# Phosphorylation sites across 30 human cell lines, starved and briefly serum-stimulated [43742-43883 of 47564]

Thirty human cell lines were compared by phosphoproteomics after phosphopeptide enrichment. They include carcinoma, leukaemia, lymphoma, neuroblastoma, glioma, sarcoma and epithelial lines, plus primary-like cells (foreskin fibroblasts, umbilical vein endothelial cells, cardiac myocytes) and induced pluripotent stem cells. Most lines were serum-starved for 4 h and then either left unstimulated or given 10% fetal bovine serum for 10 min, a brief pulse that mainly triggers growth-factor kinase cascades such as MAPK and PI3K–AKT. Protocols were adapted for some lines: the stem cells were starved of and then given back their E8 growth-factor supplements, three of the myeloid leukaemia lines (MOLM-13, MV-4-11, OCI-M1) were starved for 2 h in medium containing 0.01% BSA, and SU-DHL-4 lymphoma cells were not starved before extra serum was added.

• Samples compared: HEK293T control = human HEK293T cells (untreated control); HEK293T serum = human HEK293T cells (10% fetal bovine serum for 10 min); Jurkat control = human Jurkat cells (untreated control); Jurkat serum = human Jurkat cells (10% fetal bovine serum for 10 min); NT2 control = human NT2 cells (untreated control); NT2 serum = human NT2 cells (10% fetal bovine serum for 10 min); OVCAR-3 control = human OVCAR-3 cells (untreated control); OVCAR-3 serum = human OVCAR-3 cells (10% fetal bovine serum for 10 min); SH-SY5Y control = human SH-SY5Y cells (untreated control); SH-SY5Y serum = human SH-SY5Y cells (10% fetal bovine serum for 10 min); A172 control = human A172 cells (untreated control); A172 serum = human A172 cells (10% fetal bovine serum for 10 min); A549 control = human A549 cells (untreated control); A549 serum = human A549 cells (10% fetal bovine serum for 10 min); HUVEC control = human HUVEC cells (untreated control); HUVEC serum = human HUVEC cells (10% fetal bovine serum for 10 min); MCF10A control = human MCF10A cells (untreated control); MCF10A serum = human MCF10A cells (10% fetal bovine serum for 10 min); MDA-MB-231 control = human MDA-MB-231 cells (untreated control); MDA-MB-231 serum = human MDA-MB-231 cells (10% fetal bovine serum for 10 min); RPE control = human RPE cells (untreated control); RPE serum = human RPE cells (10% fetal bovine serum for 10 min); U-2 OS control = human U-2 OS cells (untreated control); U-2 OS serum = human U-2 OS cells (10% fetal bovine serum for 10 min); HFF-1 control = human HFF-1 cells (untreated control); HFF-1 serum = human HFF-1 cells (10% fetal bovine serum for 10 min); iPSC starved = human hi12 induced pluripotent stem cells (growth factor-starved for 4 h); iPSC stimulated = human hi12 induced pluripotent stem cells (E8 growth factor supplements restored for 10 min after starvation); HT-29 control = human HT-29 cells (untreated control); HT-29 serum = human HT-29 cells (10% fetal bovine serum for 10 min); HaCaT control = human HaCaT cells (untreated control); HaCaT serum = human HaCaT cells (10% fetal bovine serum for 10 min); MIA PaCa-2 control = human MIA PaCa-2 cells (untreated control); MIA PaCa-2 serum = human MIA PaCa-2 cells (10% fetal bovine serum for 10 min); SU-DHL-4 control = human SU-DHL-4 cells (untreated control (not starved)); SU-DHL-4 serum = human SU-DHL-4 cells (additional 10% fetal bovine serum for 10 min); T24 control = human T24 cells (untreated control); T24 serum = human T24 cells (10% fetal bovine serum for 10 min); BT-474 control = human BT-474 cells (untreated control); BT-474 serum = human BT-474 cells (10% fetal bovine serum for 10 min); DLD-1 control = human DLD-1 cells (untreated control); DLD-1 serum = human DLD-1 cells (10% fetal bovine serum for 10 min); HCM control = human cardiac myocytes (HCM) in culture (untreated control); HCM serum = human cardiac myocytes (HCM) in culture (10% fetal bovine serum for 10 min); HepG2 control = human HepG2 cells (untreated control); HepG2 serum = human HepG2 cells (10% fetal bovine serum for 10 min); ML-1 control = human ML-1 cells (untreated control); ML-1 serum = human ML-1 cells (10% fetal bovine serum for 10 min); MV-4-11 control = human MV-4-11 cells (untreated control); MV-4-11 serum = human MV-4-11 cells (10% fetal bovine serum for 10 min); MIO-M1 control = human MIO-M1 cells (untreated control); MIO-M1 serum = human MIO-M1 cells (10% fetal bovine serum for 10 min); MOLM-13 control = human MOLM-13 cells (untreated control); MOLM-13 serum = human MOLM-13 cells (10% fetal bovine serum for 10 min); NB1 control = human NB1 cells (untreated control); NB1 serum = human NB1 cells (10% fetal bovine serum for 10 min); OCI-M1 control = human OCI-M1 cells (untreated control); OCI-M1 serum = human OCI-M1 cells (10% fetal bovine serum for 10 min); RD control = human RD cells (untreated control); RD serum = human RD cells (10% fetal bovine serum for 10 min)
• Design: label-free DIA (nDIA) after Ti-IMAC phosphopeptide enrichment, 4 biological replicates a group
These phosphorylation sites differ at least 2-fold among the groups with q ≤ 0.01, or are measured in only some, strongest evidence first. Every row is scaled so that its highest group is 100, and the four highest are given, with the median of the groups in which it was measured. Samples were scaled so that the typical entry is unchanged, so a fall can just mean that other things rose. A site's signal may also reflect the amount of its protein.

• Transducin beta-like protein 3 (TBL3 T264) [Q12788]; DLD-1 control (100), DLD-1 serum (92), U-2 OS serum (13), U-2 OS control (9)
• Protein EFR3 homolog B (EFR3B T34) [Q9Y2G0]; HUVEC control (100), HUVEC serum (86), NT2 serum (24), NT2 control (18)
• Unhealthy ribosome biogenesis protein 2 homolog (URB2 S1414) [Q14146]; RD serum (100), OCI-M1 control (96), MOLM-13 control (90), MOLM-13 serum (89), median of 12 (63)
• Protein AHNAK2 (AHNAK2 S1858) [Q8IVF2]; HUVEC serum (100), RPE serum (43), RPE control (21), HUVEC control (7)
• Equilibrative nucleobase transporter 1 (SLC43A3 S486) [Q8NBI5]; OCI-M1 control (100), OCI-M1 serum (11)
• 14-3-3 protein gamma (YWHAG T70) [P61981]; BT-474 serum (100), BT-474 control (9)
• AF4/FMR2 family member 4 (AFF4 S549) [Q9UHB7]; SU-DHL-4 control (100), HaCaT serum (91), HaCaT control (90), MIA PaCa-2 serum (43), median of 6 (43)
• Serine/arginine repetitive matrix protein 3 (SRRM3 T355) [A6NNA2]; NB1 control (100), NB1 serum (96), SH-SY5Y serum (36), SH-SY5Y control (35)
• DENN domain-containing protein 1C (DENND1C S582) [Q8IV53]; SU-DHL-4 serum (100), SU-DHL-4 control (96), MOLM-13 control (60), MOLM-13 serum (47), median of 6 (47)
• Activating signal cointegrator 1 (TRIP4 S232) [Q15650]; HFF-1 serum (100), HFF-1 control (16)
• Spatacsin (SPG11 S832) [Q96JI7]; RPE control (100), RPE serum (58), MCF10A control (44), MCF10A serum (40), median of 6 (40)
• Sal-like protein 4 (SALL4 S926) [Q9UJQ4]; iPSC starved (100), iPSC stimulated (75), NT2 serum (14), NT2 control (8)
• Coatomer subunit beta (COPB1 S692) [P53618]; OCI-M1 serum (100), OCI-M1 control (64), BT-474 control (63), ML-1 control (57), median of 8 (47)
• Protein lin-54 homolog (LIN54 T674) [Q6MZP7]; HFF-1 control (100), DLD-1 serum (62), HT-29 serum (51), MIO-M1 serum (44), median of 16 (25)
• Serine/threonine-protein kinase 10 (STK10 Y197) [O94804]; HaCaT control (100), HFF-1 control (70), HaCaT serum (64), MDA-MB-231 serum (59), median of 40 (19)
• Gigaxonin (GAN S174) [Q9H2C0]; iPSC stimulated (100), Jurkat serum (90), Jurkat control (88), OCI-M1 serum (57), median of 14 (32)
• Protein prune homolog 2 (PRUNE2 S2189) [Q8WUY3]; NB1 serum (100), NB1 control (92), HCM serum (60), MIO-M1 serum (45), median of 6 (45)
• Rho GTPase-activating protein 28 (ARHGAP28 T159) [Q9P2N2]; HCM serum (100), HCM control (93), NT2 serum (47), U-2 OS serum (28), median of 10 (25)
• Low-density lipoprotein receptor-related protein 10 (LRP10 S580) [Q7Z4F1]; HCM control (100), HCM serum (89), ML-1 serum (37), RPE serum (35), median of 6 (35)
• Protein transport protein Sec31A (SEC31A S188) [O94979]; MOLM-13 serum (100), HepG2 serum (56), OCI-M1 control (51), OCI-M1 serum (48), median of 14 (41)
• Protein furry homolog (FRY S2510) [Q5TBA9]; MV-4-11 control (100), MOLM-13 serum (83), MV-4-11 serum (82), MOLM-13 control (75), median of 8 (54)
• Rho GTPase-activating protein 25 (ARHGAP25 S511) [P42331]; Jurkat control (100), Jurkat serum (95), MOLM-13 control (73), MOLM-13 serum (68), median of 8 (38)
• Tyrosine-protein phosphatase non-receptor type 23 (PTPN23 T293) [Q9H3S7]; HepG2 serum (100), HepG2 control (7)
• Pre-mRNA-processing factor 40 homolog A (PRPF40A S55) [O75400]; MCF10A serum (100), BT-474 serum (61), MCF10A control (47), MDA-MB-231 serum (38), median of 6 (38)
• Conserved oligomeric Golgi complex subunit 2 (COG2 S467) [Q14746]; iPSC stimulated (100), MIA PaCa-2 control (53), iPSC starved (19), MIA PaCa-2 serum (12)
• Calmodulin-regulated spectrin-associated protein 1 (CAMSAP1 S418) [Q5T5Y3]; iPSC starved (100), iPSC stimulated (37), ML-1 serum (13), HepG2 serum (12), median of 6 (12)
• LIM domain only protein 7 (LMO7 Y185) [Q8WWI1]; A172 control (100), HCM control (94), HFF-1 serum (42), OCI-M1 serum (41), median of 12 (21)
• Death-associated protein kinase 1 (DAPK1 S333) [P53355]; OCI-M1 serum (100), OCI-M1 control (44), iPSC starved (22), iPSC stimulated (11)
• DNA replication licensing factor MCM5 (MCM5 S342) [P33992]; MOLM-13 serum (100), MOLM-13 control (85), OCI-M1 serum (21), OCI-M1 control (18)
• Synergin gamma (SYNRG S642) [Q9UMZ2]; MCF10A serum (100), MCF10A control (6)
• Adapter molecule crk (CRK S125) [P46108]; HEK293T control (100), HEK293T serum (41), HUVEC control (14), HUVEC serum (5)
• Plakophilin-3 (PKP3 S93) [Q9Y446]; HaCaT control (100), DLD-1 control (70), DLD-1 serum (26), HaCaT serum (13)
• Breast cancer anti-estrogen resistance protein 1 (BCAR1 S430) [P56945]; HaCaT control (100), HaCaT serum (9)
• Adenylate kinase 2, mitochondrial (AK2 S148) [P54819]; MOLM-13 serum (100), MOLM-13 control (97), HEK293T serum (60), MV-4-11 serum (46), median of 12 (27)
• Low molecular weight phosphotyrosine protein phosphatase (ACP1 S119) [P24666]; MOLM-13 serum (100), MOLM-13 control (29), Jurkat serum (23), Jurkat control (13)
• Hepatocyte nuclear factor 1-alpha (HNF1A S247) [P20823]; HepG2 control (100), HepG2 serum (93), A549 control (52), A549 serum (48), median of 6 (48)
• Leupaxin (LPXN Y72) [O60711]; SU-DHL-4 serum (100), Jurkat serum (63), OCI-M1 serum (39), OCI-M1 control (33), median of 6 (33)
• HIRA-interacting protein 3 (HIRIP3 S98) [Q9BW71]; OCI-M1 serum (100), OCI-M1 control (17), RPE serum (9), RPE control (6)
• Conserved oligomeric Golgi complex subunit 3 (COG3 T631) [Q96JB2]; RD control (100), RD serum (9)
• Protein LYRIC (MTDH S496) [Q86UE4]; MOLM-13 control (100), MOLM-13 serum (99), OCI-M1 control (49), OCI-M1 serum (48), median of 6 (48)
• Uncharacterized protein C1orf198 (C1orf198 S129) [Q9H425]; HFF-1 control (100), MIO-M1 control (19), HFF-1 serum (14), HCM control (12), median of 8 (10)
• WD repeat-containing protein 47 (WDR47 S339) [O94967]; NB1 serum (100), NB1 control (36), HUVEC serum (23), HUVEC control (19), median of 6 (19)
• Uncharacterized protein KIAA1671 (KIAA1671 T275) [Q9BY89]; iPSC starved (100), iPSC stimulated (8)
• Kinesin-like protein KIF21A (KIF21A S530) [Q7Z4S6]; SH-SY5Y control (100), SH-SY5Y serum (89), A549 control (86), A549 serum (75), median of 10 (40)
• Msx2-interacting protein (SPEN T2950) [Q96T58]; OVCAR-3 control (100), OVCAR-3 serum (73), T24 serum (34), T24 control (8)
• Probable RNA-binding protein EIF1AD (EIF1AD T33) [Q8N9N8]; iPSC starved (100), BT-474 serum (86), OCI-M1 serum (77), OCI-M1 control (67), median of 8 (51)
• Protein PRRC2C (PRRC2C S801) [Q9Y520]; SH-SY5Y control (100), SH-SY5Y serum (95), HUVEC control (46), OCI-M1 control (39), median of 8 (37)
• Gamma-adducin (ADD3 Y446) [Q9UEY8]; HFF-1 serum (100), HFF-1 control (88), SU-DHL-4 serum (49), SU-DHL-4 control (7)
• Protein FAM53A (FAM53A S13) [Q6NSI3]; MV-4-11 serum (100), MV-4-11 control (98), HT-29 serum (94), SH-SY5Y control (94), median of 8 (59)
• CDK5 and ABL1 enzyme substrate 1 (CABLES1 T244) [Q8TDN4]; MOLM-13 control (100), MOLM-13 serum (90), MDA-MB-231 serum (54), MDA-MB-231 control (36), median of 6 (36)
• SRC kinase signaling inhibitor 1 (SRCIN1 T122) [Q9C0H9]; BT-474 control (100), BT-474 serum (15)
• Kelch domain-containing protein 4 (KLHDC4 T229) [Q8TBB5]; OCI-M1 serum (100), OCI-M1 control (94), MOLM-13 control (51), MOLM-13 serum (11)
• Rho GTPase-activating protein 17 (ARHGAP17 S859) [Q68EM7]; NB1 serum (100), HCM control (49), NB1 control (17), HCM serum (9)
• WAS/WASL-interacting protein family member 1 (WIPF1 S91) [O43516]; HCM control (100), HCM serum (26), SU-DHL-4 control (21), SU-DHL-4 serum (10)
• Breast cancer type 2 susceptibility protein (BRCA2 Y2094) [P51587]; HEK293T control (100), HEK293T serum (11)
• Fructose-bisphosphate aldolase A (ALDOA S160) [P04075]; HCM serum (100), DLD-1 control (77), HT-29 control (44), DLD-1 serum (40), median of 6 (40)
• Palmdelphin (PALMD T531) [Q9NP74]; HaCaT control (100), HaCaT serum (7)
• Spectrin alpha chain, non-erythrocytic 1 (SPTAN1 S1075) [Q13813]; MIO-M1 control (100), U-2 OS serum (13), MIO-M1 serum (9), U-2 OS control (5)
• Rho GTPase-activating protein 21 (ARHGAP21 S485) [Q5T5U3]; HEK293T serum (100), HEK293T control (95), iPSC starved (18), iPSC stimulated (10)
• Polymerase delta-interacting protein 3 (POLDIP3 S243) [Q9BY77]; SU-DHL-4 control (100), SU-DHL-4 serum (6)
• TOX high mobility group box family member 4 (TOX4 T176) [O94842]; Jurkat control (100), Jurkat serum (99), MOLM-13 control (52), MOLM-13 serum (45), median of 8 (42)
• Nephrocystin-4 (NPHP4 S451) [O75161]; OVCAR-3 control (100), RPE control (99), MIA PaCa-2 control (96), MIA PaCa-2 serum (75), median of 14 (51)
• Polycystin-2 (PKD2 T721) [Q13563]; MIO-M1 serum (100), MIO-M1 control (14)
• NMDA receptor synaptonuclear signaling and neuronal migration factor (NSMF Y79) [Q6X4W1]; HepG2 control (100), MV-4-11 control (98), MV-4-11 serum (71), HepG2 serum (66), median of 6 (66)
• Non-selective voltage-gated ion channel VDAC1 (VDAC1 S215) [P21796]; MCF10A control (100), HepG2 serum (66), ML-1 control (64), HCM control (43), median of 10 (23)
• Mucin-16 (MUC16 T5249) [Q8WXI7]; HaCaT serum (100), HaCaT control (7)
• Serine/threonine-protein phosphatase 2A regulatory subunit B'' subunit alpha (PPP2R3A S505) [Q06190]; HaCaT serum (100), HaCaT control (10)
• Sister chromatid cohesion protein PDS5 homolog B (PDS5B S1191) [Q9NTI5]; MOLM-13 serum (100), MOLM-13 control (6)
• Connector enhancer of kinase suppressor of ras 2 (CNKSR2 S488) [Q8WXI2]; NT2 control (100), NT2 serum (80), A549 control (31), A549 serum (19)
• PH-interacting protein (PHIP S370) [Q8WWQ0]; MDA-MB-231 control (100), U-2 OS control (81), MDA-MB-231 serum (67), U-2 OS serum (51), median of 6 (51)
• Peroxisomal membrane protein PEX13 (PEX13 S354) [Q92968]; NB1 serum (100), NB1 control (84), RD control (65), DLD-1 serum (34), median of 6 (34)
• DNA-dependent protein kinase catalytic subunit (PRKDC T3599) [P78527]; SU-DHL-4 control (100), SU-DHL-4 serum (52), MOLM-13 serum (35), MOLM-13 control (26), median of 6 (26)
• Protein CBFA2T2 (CBFA2T2 S76) [O43439]; SH-SY5Y serum (100), SH-SY5Y control (98), NT2 control (22), NT2 serum (17)
• Golgi-associated plant pathogenesis-related protein 1 (GLIPR2 S48) [Q9H4G4]; HCM control (100), HUVEC control (98), HCM serum (82), HUVEC serum (64), median of 8 (31)
• Leucine-rich repeat-containing protein 7 (LRRC7 S949) [Q96NW7]; HaCaT control (100), HaCaT serum (95), OCI-M1 control (21), OCI-M1 serum (19)
• Cingulin (CGN S96) [Q9P2M7]; DLD-1 serum (100), DLD-1 control (99), iPSC stimulated (71), iPSC starved (70), median of 6 (70)
• Isoleucine--tRNA ligase, cytoplasmic (IARS1 T1068) [P41252]; MOLM-13 serum (100), MOLM-13 control (91), OCI-M1 serum (59), MV-4-11 serum (44), median of 6 (44)
• Synapsin-1 (SYN1 S568) [P17600]; NB1 serum (100), NB1 control (48), NT2 control (40), NT2 serum (30)
• Annexin A1 (ANXA1 S173) [P04083]; MIA PaCa-2 serum (100), MIA PaCa-2 control (84), HaCaT serum (33), HaCaT control (23)
• Zinc finger protein 40 (HIVEP1 S637) [P15822]; BT-474 control (100), HUVEC control (61), HUVEC serum (46), BT-474 serum (25), median of 8 (21)
• Zinc finger protein 280D (ZNF280D S892) [Q6N043]; SH-SY5Y serum (100), A549 serum (55), A549 control (26), SH-SY5Y control (14), median of 8 (14)
• E3 SUMO-protein ligase PIAS3 (PIAS3 Y430) [Q9Y6X2]; SH-SY5Y serum (100), MCF10A serum (30), SH-SY5Y control (14), MCF10A control (10)
• Cyclin-dependent kinase 5 (CDK5 T231) [Q00535]; ML-1 control (100), ML-1 serum (13)
• YEATS domain-containing protein 2 (YEATS2 S166) [Q9ULM3]; Jurkat serum (100), Jurkat control (51), NT2 serum (31), NT2 control (21), median of 6 (21)
• Unconventional myosin-IXb (MYO9B S2050) [Q13459]; T24 control (100), SH-SY5Y serum (52), T24 serum (36), SH-SY5Y control (13)
• Disheveled-associated activator of morphogenesis 1 (DAAM1 S678) [Q9Y4D1]; OVCAR-3 control (100), OVCAR-3 serum (9)
• Transmembrane protein 200B (TMEM200B S15) [Q69YZ2]; NT2 serum (100), NT2 control (97), HCM control (93), T24 control (72), median of 16 (49)
• Nucleolar protein 4 (NOL4 S307) [O94818]; U-2 OS control (100), U-2 OS serum (29), NT2 serum (26), NT2 control (9)
• Translation initiation factor eIF2B subunit alpha (EIF2B1 S149) [Q14232]; ML-1 serum (100), MDA-MB-231 serum (43), OVCAR-3 control (18), OVCAR-3 serum (14), median of 6 (14)
• Complement component 1 Q subcomponent-binding protein, mitochondrial (C1QBP S150) [Q07021]; MIA PaCa-2 control (100), MIA PaCa-2 serum (63), MDA-MB-231 control (16), MDA-MB-231 serum (7)
• Ubiquitin-associated protein 2-like (UBAP2L T332) [Q14157]; NB1 control (100), NB1 serum (40), NT2 serum (20), NT2 control (8)
• Myocyte-specific enhancer factor 2D (MEF2D S508) [Q14814]; MV-4-11 control (100), MV-4-11 serum (37), NB1 serum (31), NB1 control (21), median of 6 (21)
• Caveolae-associated protein 1 (CAVIN1 S26) [Q6NZI2]; U-2 OS serum (100), U-2 OS control (6)
• Spermatogenesis-associated protein 13 (SPATA13 S637) [Q96N96]; MOLM-13 serum (100), MOLM-13 control (6)
• Rho GTPase-activating protein 36 (ARHGAP36 T478) [Q6ZRI8]; SH-SY5Y control (100), SH-SY5Y serum (9)
• Filamin-B (FLNB S2369) [O75369]; OVCAR-3 control (100), OVCAR-3 serum (70), HUVEC serum (19), HUVEC control (18)
• Peptidyl-prolyl cis-trans isomerase FKBP5 (FKBP5 T96) [Q13451]; MOLM-13 serum (100), MOLM-13 control (83), SU-DHL-4 control (16), SU-DHL-4 serum (8)
• E3 ubiquitin-protein ligase HECTD1 (HECTD1 S1945) [Q9ULT8]; DLD-1 serum (100), HepG2 serum (61), HepG2 control (61), DLD-1 control (56), median of 10 (49)
• Protein Niban 1 (NIBAN1 S596) [Q9BZQ8]; MIO-M1 control (100), MDA-MB-231 control (31), MIO-M1 serum (24), OVCAR-3 control (22), median of 6 (22)
• Segment polarity protein dishevelled homolog DVL-1 (DVL1 Y45) [O14640]; MCF10A control (100), MCF10A serum (9)
• DmX-like protein 2 (DMXL2 Y1148) [Q8TDJ6]; MV-4-11 serum (100), MOLM-13 control (64), MOLM-13 serum (55), U-2 OS serum (46), median of 8 (18)
• EEIG family member 2 (EEIG2 T299) [Q5T8I3]; MIA PaCa-2 control (100), SH-SY5Y control (34), MIA PaCa-2 serum (12), SH-SY5Y serum (9)
• Heat shock 70 kDa protein 12B (HSPA12B S44) [Q96MM6]; iPSC stimulated (100), iPSC starved (7)
• RB1-inducible coiled-coil protein 1 (RB1CC1 S658) [Q8TDY2]; RPE control (100), HFF-1 control (50), RPE serum (48), HFF-1 serum (8)
• Protein SPT2 homolog (SPTY2D1 S495) [Q68D10]; iPSC stimulated (100), DLD-1 serum (88), iPSC starved (25), MIO-M1 serum (14), median of 6 (14)
• Clathrin coat assembly protein AP180 (SNAP91 S313) [O60641]; NB1 serum (100), NB1 control (80), SH-SY5Y serum (39), SH-SY5Y control (32)
• Perilipin-3 (PLIN3 T191) [O60664]; HCM control (100), T24 control (45), A172 serum (41), HCM serum (36), median of 6 (36)
• Cyclin-G-associated kinase (GAK S326) [O14976]; MOLM-13 serum (100), MOLM-13 control (97), SU-DHL-4 serum (21), SU-DHL-4 control (20)
• 1-phosphatidylinositol 4,5-bisphosphate phosphodiesterase eta-2 (PLCH2 S1279) [O75038]; MCF10A control (100), MCF10A serum (65), HT-29 control (29), HT-29 serum (22)
• Ras and Rab interactor 1 (RIN1 S719) [Q13671]; MDA-MB-231 serum (100), RPE serum (59), MDA-MB-231 control (34), RPE control (16)
• SEC23-interacting protein (SEC23IP Y266) [Q9Y6Y8]; DLD-1 serum (100), ML-1 serum (58), DLD-1 control (29), ML-1 control (17)
• Activity-dependent neuroprotector homeobox protein (ADNP S738) [Q9H2P0]; U-2 OS serum (100), U-2 OS control (8)
• Bromodomain adjacent to zinc finger domain protein 2A (BAZ2A T1399) [Q9UIF9]; HFF-1 serum (100), A549 serum (39), MDA-MB-231 serum (33), A549 control (26), median of 6 (26)
• AN1-type zinc finger protein 3 (ZFAND3 T114) [Q9H8U3]; OVCAR-3 control (100), HT-29 control (94), MDA-MB-231 serum (80), MDA-MB-231 control (35), median of 8 (14)
• Band 4.1-like protein 1 (EPB41L1 S722) [Q9H4G0]; A172 control (100), A172 serum (57), A549 control (24), A549 serum (7)
• Structure-specific endonuclease subunit SLX4 (SLX4 T1288) [Q8IY92]; BT-474 control (100), RD serum (60), RD control (60), HaCaT serum (41), median of 14 (15)
• R3H domain-containing protein 1 (R3HDM1 T974) [Q15032]; HT-29 control (100), HaCaT serum (78), T24 control (19), HT-29 serum (18), median of 8 (18)
• PHD finger protein 21A (PHF21A Y101) [Q96BD5]; NB1 serum (100), NB1 control (94), OCI-M1 serum (61), OCI-M1 control (49), median of 6 (49)
• TBC1 domain family member 8 (TBC1D8 S1036) [O95759]; T24 serum (100), T24 control (10)
• Zinc finger translocation-associated protein (ZFTA S408) [C9JLR9]; HEK293T control (100), HEK293T serum (94), iPSC stimulated (36), SU-DHL-4 serum (29), median of 6 (29)
• Tyrosine-protein phosphatase non-receptor type 3 (PTPN3 S322) [P26045]; ML-1 control (100), MDA-MB-231 control (36), HepG2 control (23), MDA-MB-231 serum (22), median of 6 (22)
• Elongation factor 1-delta (EEF1D T73) [P29692]; MIA PaCa-2 control (100), MIA PaCa-2 serum (93), DLD-1 serum (90), DLD-1 control (43), median of 6 (43)
• Chloride channel protein 2 (CLCN2 S731) [P51788]; HT-29 serum (100), OVCAR-3 serum (98), HT-29 control (97), OVCAR-3 control (70), median of 12 (49)
• Protein AF-17 (MLLT6 Y427) [P55198]; BT-474 control (100), SH-SY5Y serum (19), BT-474 serum (12), SH-SY5Y control (7)
• Filamin-B (FLNB S316) [O75369]; MCF10A control (100), MCF10A serum (73), HUVEC serum (64), HT-29 control (43), median of 8 (43)
• Ubiquitin carboxyl-terminal hydrolase 38 (USP38 Y686) [Q8NB14]; A172 control (100), A172 serum (32), OCI-M1 control (21), SH-SY5Y control (16), median of 10 (15)
• Cell division cycle-associated protein 2 (CDCA2 T394) [Q69YH5]; HepG2 serum (100), HepG2 control (10)
• Tyrosine-protein kinase BTK (BTK Y551) [Q06187]; SU-DHL-4 serum (100), OCI-M1 serum (95), SU-DHL-4 control (65), OCI-M1 control (61), median of 8 (50)
• Retinoic acid-induced protein 1 (RAI1 S670) [Q7Z5J4]; SH-SY5Y serum (100), A549 serum (61), HaCaT control (31), HaCaT serum (26), median of 8 (25)
• Src-like-adapter (SLA S253) [Q13239]; MOLM-13 serum (100), MOLM-13 control (98), Jurkat serum (17), Jurkat control (17)
• Caspase recruitment domain-containing protein 10 (CARD10 S527) [Q9BWT7]; HUVEC serum (100), HUVEC control (75), OVCAR-3 serum (13), OVCAR-3 control (12)
• Sodium channel protein type 9 subunit alpha (SCN9A S672) [Q15858]; NB1 serum (100), NB1 control (7)
• Interferon-induced transmembrane protein 2 (IFITM2 T7) [Q01629]; HCM control (100), HCM serum (99), RD serum (40), RD control (37)
• Rap guanine nucleotide exchange factor 2 (RAPGEF2 S1248) [Q9Y4G8]; HUVEC serum (100), HUVEC control (57), HCM serum (51), HFF-1 serum (46), median of 6 (46)
• SWI/SNF-related matrix-associated actin-dependent regulator of chromatin subfamily A member 4 (SMARCA4 T353) [P51532]; SH-SY5Y control (100), SH-SY5Y serum (68), OCI-M1 control (53), OCI-M1 serum (7)
• Rho GTPase-activating protein 32 (ARHGAP32 Y2061) [A7KAX9]; U-2 OS control (100), MDA-MB-231 serum (73), MDA-MB-231 control (62), U-2 OS serum (43), median of 8 (35)
• Guanine nucleotide-binding protein-like 3 (GNL3 S327) [Q9BVP2]; OCI-M1 serum (100), HT-29 control (58), HT-29 serum (48), OCI-M1 control (39), median of 6 (39)
• Voltage-gated inwardly rectifying potassium channel KCNH2 (KCNH2 S284) [Q12809]; SH-SY5Y control (100), NB1 control (24), SH-SY5Y serum (9), NB1 serum (8)
• Cell adhesion molecule 3 (CADM3 T378) [Q8N126]; HUVEC serum (100), HUVEC control (89), U-2 OS serum (33), U-2 OS control (17)
• Prospero homeobox protein 1 (PROX1 S203) [Q92786]; SH-SY5Y serum (100), SH-SY5Y control (96), HepG2 serum (36), HepG2 control (28)
• Ankyrin repeat domain-containing protein 34A (ANKRD34A S379) [Q69YU3]; A172 control (100), A172 serum (99), NB1 control (91), RPE control (58), median of 8 (28)
• Solute carrier organic anion transporter family member 4C1 (SLCO4C1 S79) [Q6ZQN7]; iPSC stimulated (100), U-2 OS serum (63), MOLM-13 serum (60), MOLM-13 control (42), median of 6 (42)